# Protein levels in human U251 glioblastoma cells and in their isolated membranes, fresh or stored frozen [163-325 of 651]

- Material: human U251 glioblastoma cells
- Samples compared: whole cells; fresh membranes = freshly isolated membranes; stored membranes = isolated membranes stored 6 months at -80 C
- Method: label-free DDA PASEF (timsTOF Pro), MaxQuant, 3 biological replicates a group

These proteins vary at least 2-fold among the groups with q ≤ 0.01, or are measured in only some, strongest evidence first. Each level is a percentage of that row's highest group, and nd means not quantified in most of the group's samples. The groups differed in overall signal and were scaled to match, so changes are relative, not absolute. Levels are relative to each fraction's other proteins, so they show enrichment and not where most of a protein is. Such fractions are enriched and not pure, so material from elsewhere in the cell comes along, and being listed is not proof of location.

| gene | name | whole cells | fresh membranes | stored membranes |
| --- | --- | --- | --- | --- |
| SDHA | Succinate dehydrogenase [ubiquinone] flavoprotein subunit, mitochondrial | 100 | 68 | 9 |
| RPS10 | Small ribosomal subunit protein eS10 | 11 | 100 | 79 |
| NMNAT1 | Nicotinamide/nicotinic acid mononucleotide adenylyltransferase 1 | 8 | 87 | 100 |
| TXNDC12 | Thioredoxin domain-containing protein 12 | 100 | 26 | 9 |
| ANP32A | Acidic leucine-rich nuclear phosphoprotein 32 family member A | 100 | 7 | nd |
| SCRN1 | Secernin-1 | 100 | 33 | 5 |
| PTGFRN | Prostaglandin F2 receptor negative regulator | 10 | 81 | 100 |
| WDR44 | WD repeat-containing protein 44 | 100 | 8 | nd |
| TMEM87A | Transmembrane protein 87A | 6 | 100 | 56 |
| TMED2 | Transmembrane emp24 domain-containing protein 2 | 7 | 46 | 100 |
| RPL23 | Large ribosomal subunit protein uL14 | 16 | 100 | 96 |
| CS | Citrate synthase, mitochondrial | 100 | 10 | 13 |
| PURA | Transcriptional activator protein Pur-alpha | 11 | 57 | 100 |
| OPA1 | Dynamin-like GTPase OPA1, mitochondrial | 100 | 6 | nd |
| LARP4 | La-related protein 4 | 7 | 100 | 22 |
| DDX20 | Probable ATP-dependent RNA helicase DDX20 | 9 | 100 | 89 |
| ITGB1 | Integrin beta-1 | 13 | 58 | 100 |
| MYO5A | Unconventional myosin-Va | 11 | 100 | 80 |
| TTYH3 | Protein tweety homolog 3 | 12 | 57 | 100 |
| ITGAV | Integrin alpha-V | 13 | 65 | 100 |
| AK3 | GTP:AMP phosphotransferase AK3, mitochondrial | 100 | 8 | nd |
| PRKDC | DNA-dependent protein kinase catalytic subunit | 10 | 74 | 100 |
| HSPE1 | 10 kDa heat shock protein, mitochondrial | 100 | 13 | 13 |
| EEA1 | Early endosome antigen 1 | 100 | 18 | 10 |
| CRAT | Carnitine O-acetyltransferase | 100 | 6 | nd |
| CAPN5 | Calpain-5 | 7 | 100 | 83 |
| WDR82 | WD repeat-containing protein 82 | 100 | 7 | nd |
| CLPX | ATP-dependent clpX-like chaperone, mitochondrial | 100 | 6 | nd |
| MARK2 | Serine/threonine-protein kinase MARK2 | 4 | 11 | 100 |
| SPAG9 | C-Jun-amino-terminal kinase-interacting protein 4 | 100 | 40 | 7 |
| RPS26/RPS26P11 | Small ribosomal subunit protein eS26 | 14 | 100 | 56 |
| AHSA1 | Activator of 90 kDa heat shock protein ATPase homolog 1 | 100 | 33 | 9 |
| PVR | Poliovirus receptor | 12 | 58 | 100 |
| ACAT2 | Acetyl-CoA acetyltransferase, cytosolic | 100 | 9 | nd |
| NCL | Nucleolin | 11 | 100 | 57 |
| GOPC | Golgi-associated PDZ and coiled-coil motif-containing protein | 100 | 10 | nd |
| CPNE2 | Copine-2 | 9 | 80 | 100 |
| LGALS3BP | Galectin-3-binding protein | 13 | 66 | 100 |
| CKB | Creatine kinase B-type | 100 | 21 | 10 |
| THOP1 | Thimet oligopeptidase | 100 | 8 | nd |
| ATIC | Bifunctional purine biosynthesis protein ATIC | 100 | 10 | nd |
| MARS1 | Methionine--tRNA ligase, cytoplasmic | 15 | 70 | 100 |
| STAU1 | Double-stranded RNA-binding protein Staufen homolog 1 | 15 | 93 | 100 |
| ACAT1 | Acetyl-CoA acetyltransferase, mitochondrial | 100 | 14 | 28 |
| LNPEP | Leucyl-cystinyl aminopeptidase | 8 | 100 | 49 |
| PDPR | Pyruvate dehydrogenase phosphatase regulatory subunit, mitochondrial | 100 | 9 | nd |
| NT5E | 5'-nucleotidase | 11 | 79 | 100 |
| UPF1 | Regulator of nonsense transcripts 1 | 14 | 100 | 89 |
| RPLP0 | Large ribosomal subunit protein uL10 | 15 | 81 | 100 |
| CCDC6 | Coiled-coil domain-containing protein 6 | 100 | 9 | 32 |
| BCLAF1 | Bcl-2-associated transcription factor 1 | 100 | 61 | 11 |
| PABPC1 | Polyadenylate-binding protein 1 | 15 | 100 | 74 |
| STOM | Stomatin | 15 | 59 | 100 |
| NEDD8 | Ubiquitin-like protein NEDD8 | 100 | 9 | 21 |
| SET/SETSIP | Protein SET | 100 | 9 | 10 |
| ACOT7 | Cytosolic acyl coenzyme A thioester hydrolase | 100 | 30 | 13 |
| SDCBP | Syntenin-1 | 16 | 39 | 100 |
| TBCA | Tubulin-specific chaperone A | 100 | 29 | 13 |
| REXO4 | RNA exonuclease 4 | 7 | 100 | nd |
| STAT1 | Signal transducer and activator of transcription 1-alpha/beta | 100 | 48 | 8 |
| RPS29 | Small ribosomal subunit protein uS14 | 14 | 100 | 67 |
| PYCR2 | Pyrroline-5-carboxylate reductase 2 | 100 | 30 | 9 |
| LMNA | Prelamin-A/C | 100 | 12 | 13 |
| GOT1 | Aspartate aminotransferase, cytoplasmic | 100 | 9 | 15 |
| GSS | Glutathione synthetase | 100 | 11 | nd |
| FXR2 | RNA-binding protein FXR2 | 14 | 74 | 100 |
| CHCHD2/CHCHD2P9 | Coiled-coil-helix-coiled-coil-helix domain-containing protein 2 | 100 | 47 | 9 |
| BET1 | BET1 homolog | 7 | 89 | 100 |
| AIMP2 | Aminoacyl tRNA synthase complex-interacting multifunctional protein 2 | 9 | 39 | 100 |
| AKR1B1 | Aldo-keto reductase family 1 member B1 | 100 | 28 | 10 |
| DNAJC8 | DnaJ homolog subfamily C member 8 | 100 | 9 | nd |
| OSBPL9 | Oxysterol-binding protein-related protein 9 | 83 | 7 | 100 |
| PRDX3 | Thioredoxin-dependent peroxide reductase, mitochondrial | 100 | 9 | 27 |
| SOD1 | Superoxide dismutase [Cu-Zn] | 100 | 42 | 7 |
| IDH3G | Isocitrate dehydrogenase [NAD] subunit gamma, mitochondrial | 100 | 9 | 19 |
| ACADM | Medium-chain specific acyl-CoA dehydrogenase, mitochondrial | 100 | 25 | 10 |
| EEF1E1 | Eukaryotic translation elongation factor 1 epsilon-1 | 15 | 45 | 100 |
| CPNE3 | Copine-3 | 17 | 71 | 100 |
| EIF3D | Eukaryotic translation initiation factor 3 subunit D | 17 | 55 | 100 |
| TPT1 | Translationally-controlled tumor protein | 100 | 11 | 9 |
| EIF5A/EIF5AL1/EIF5A2 | Eukaryotic translation initiation factor 5A-1 | 100 | 26 | 11 |
| RPL39P5/RPL39 | Putative ribosomal protein eL39-like 5 | 16 | 100 | 49 |
| DNAJC9 | DnaJ homolog subfamily C member 9 | 13 | 100 | 55 |
| RAD23B | UV excision repair protein RAD23 homolog B | 100 | 24 | 11 |
| CDV3 | Protein CDV3 homolog | 100 | 13 | nd |
| TUFM | Elongation factor Tu, mitochondrial | 100 | 13 | 23 |
| ATAD3A | ATPase family AAA domain-containing protein 3A | 100 | 32 | 9 |
| CAD | Multifunctional protein CAD | 17 | 48 | 100 |
| SPOUT1 | 28S rRNA (uridine-N(3))-methyltransferase | 7 | 100 | 39 |
| HSPA4 | Heat shock 70 kDa protein 4 | 100 | 17 | 20 |
| DYNC1H1 | Cytoplasmic dynein 1 heavy chain 1 | 17 | 38 | 100 |
| LMNB1 | Lamin-B1 | 100 | 9 | 7 |
| FH | Fumarate hydratase, mitochondrial | 100 | 18 | 17 |
| CTPS1 | CTP synthase 1 | 100 | 34 | 8 |
| NDUFS6 | NADH dehydrogenase [ubiquinone] iron-sulfur protein 6, mitochondrial | 100 | 77 | 12 |
| GNG12 | Guanine nucleotide-binding protein G(I)/G(S)/G(O) subunit gamma-12 | 18 | 93 | 100 |
| CD276 | CD276 antigen | 13 | 66 | 100 |
| PPA2 | Inorganic pyrophosphatase 2, mitochondrial | 100 | 10 | nd |
| RPL22 | Large ribosomal subunit protein eL22 | 17 | 84 | 100 |
| MSH6 | DNA mismatch repair protein Msh6 | 100 | 9 | nd |
| GTF2I | General transcription factor II-I | 100 | 12 | nd |
| NUDT1 | Oxidized purine nucleoside triphosphate hydrolase | 100 | 9 | nd |
| HSDL2 | Hydroxysteroid dehydrogenase-like protein 2 | 100 | 13 | nd |
| PSAT1 | Phosphoserine aminotransferase | 100 | 20 | 10 |
| THRAP3 | Thyroid hormone receptor-associated protein 3 | 100 | 31 | 14 |
| TOP2A | DNA topoisomerase 2-alpha | 15 | 56 | 100 |
| ME2 | NAD-dependent malic enzyme, mitochondrial | 100 | 10 | nd |
| HLA-A | HLA class I histocompatibility antigen, A alpha chain | 18 | 83 | 100 |
| PLCB1 | 1-phosphatidylinositol 4,5-bisphosphate phosphodiesterase beta-1 | 10 | 54 | 100 |
| BOP1 | Ribosome biogenesis protein BOP1 | 100 | 12 | nd |
| PPM1G | Protein phosphatase 1G | 100 | 32 | 14 |
| ANXA11 | Annexin A11 | 14 | 100 | 70 |
| RMDN1 | Regulator of microtubule dynamics protein 1 | 100 | 11 | nd |
| SCARB2 | Lysosome membrane protein 2 | 17 | 68 | 100 |
| EML3 | Echinoderm microtubule-associated protein-like 3 | 10 | 26 | 100 |
| RARS1 | Arginine--tRNA ligase, cytoplasmic | 17 | 42 | 100 |
| PPP4R1 | Serine/threonine-protein phosphatase 4 regulatory subunit 1 | 100 | 9 | nd |
| CLN3 | Battenin | 11 | 43 | 100 |
| SORD | Sorbitol dehydrogenase | 100 | 10 | nd |
| RANGAP1 | Ran GTPase-activating protein 1 | 100 | 12 | nd |
| CD81 | CD81 antigen | 18 | 86 | 100 |
| WASHC2A/WASHC2C | WASH complex subunit 2A | 100 | 10 | 44 |
| CEP131 | Centrosomal protein of 131 kDa | 11 | 100 | 72 |
| SAR1A | Small COPII coat GTPase SAR1A | 100 | 26 | 14 |
| SOD2 | Superoxide dismutase [Mn], mitochondrial | 100 | 12 | 24 |
| MRPS30 | Large ribosomal subunit protein mL65 | 12 | 60 | 100 |
| CYSTM1 | Cysteine-rich and transmembrane domain-containing protein 1 | 12 | 51 | 100 |
| ALDH18A1 | Delta-1-pyrroline-5-carboxylate synthase | 100 | 27 | 18 |
| MRPL1 | Large ribosomal subunit protein uL1m | 13 | 100 | 78 |
| BAG3 | BAG family molecular chaperone regulator 3 | 100 | 16 | 14 |
| DPP3 | Dipeptidyl peptidase 3 | 100 | 39 | 13 |
| GMPS | GMP synthase [glutamine-hydrolyzing] | 100 | 13 | nd |
| TIMM13 | Mitochondrial import inner membrane translocase subunit Tim13 | 100 | 13 | 26 |
| GRHPR | Glyoxylate reductase/hydroxypyruvate reductase | 100 | 14 | 16 |
| LDLR | Low-density lipoprotein receptor | 100 | 11 | 23 |
| RPS21 | Small ribosomal subunit protein eS21 | 15 | 81 | 100 |
| MAT2A | S-adenosylmethionine synthase isoform type-2 | 100 | 30 | 11 |
| PIN1 | Peptidyl-prolyl cis-trans isomerase NIMA-interacting 1 | 100 | 12 | 21 |
| ZZEF1 | Zinc finger ZZ-type and EF-hand domain-containing protein 1 | 14 | 33 | 100 |
| NOP16 | Nucleolar protein 16 | 11 | 100 | 75 |
| FAM111A | Serine protease FAM111A | 14 | 100 | 88 |
| TGOLN2 | Trans-Golgi network integral membrane protein 2 | 14 | 100 | 55 |
| MRPL35 | Large ribosomal subunit protein bL35m | 10 | 100 | nd |
| NHP2 | H/ACA ribonucleoprotein complex subunit 2 | 10 | 100 | 46 |
| H1-5 | Histone H1.5 | 15 | 100 | 90 |
| SHMT2 | Serine hydroxymethyltransferase, mitochondrial | 100 | 12 | 20 |
| NOB1 | RNA-binding protein NOB1 | 14 | 88 | 100 |
| FLOT2 | Flotillin-2 | 17 | 66 | 100 |
| TRIP4 | Activating signal cointegrator 1 | 12 | 68 | 100 |
| EIF3A | Eukaryotic translation initiation factor 3 subunit A | 19 | 45 | 100 |
| RACK1 | Small ribosomal subunit protein RACK1 | 20 | 100 | 89 |
| EIF3G | Eukaryotic translation initiation factor 3 subunit G | 18 | 57 | 100 |
| PPA1 | Inorganic pyrophosphatase | 100 | 33 | 15 |
| GPM6A | Neuronal membrane glycoprotein M6-a | 21 | 73 | 100 |
| DFFA | DNA fragmentation factor subunit alpha | 100 | 15 | 12 |
| DNAJC13 | DnaJ homolog subfamily C member 13 | 12 | 100 | 37 |
| HSD17B10 | 3-hydroxyacyl-CoA dehydrogenase type-2 | 100 | 19 | 22 |
| B2M | Beta-2-microglobulin | 20 | 74 | 100 |
| PSMD13 | 26S proteasome non-ATPase regulatory subunit 13 | 17 | 52 | 100 |
| MYDGF | Myeloid-derived growth factor | 100 | 27 | 14 |
| OCIAD1 | OCIA domain-containing protein 1 | 100 | 37 | 16 |
| CCT2 | T-complex protein 1 subunit beta | 19 | 29 | 100 |
| EIF3F | Eukaryotic translation initiation factor 3 subunit F | 21 | 40 | 100 |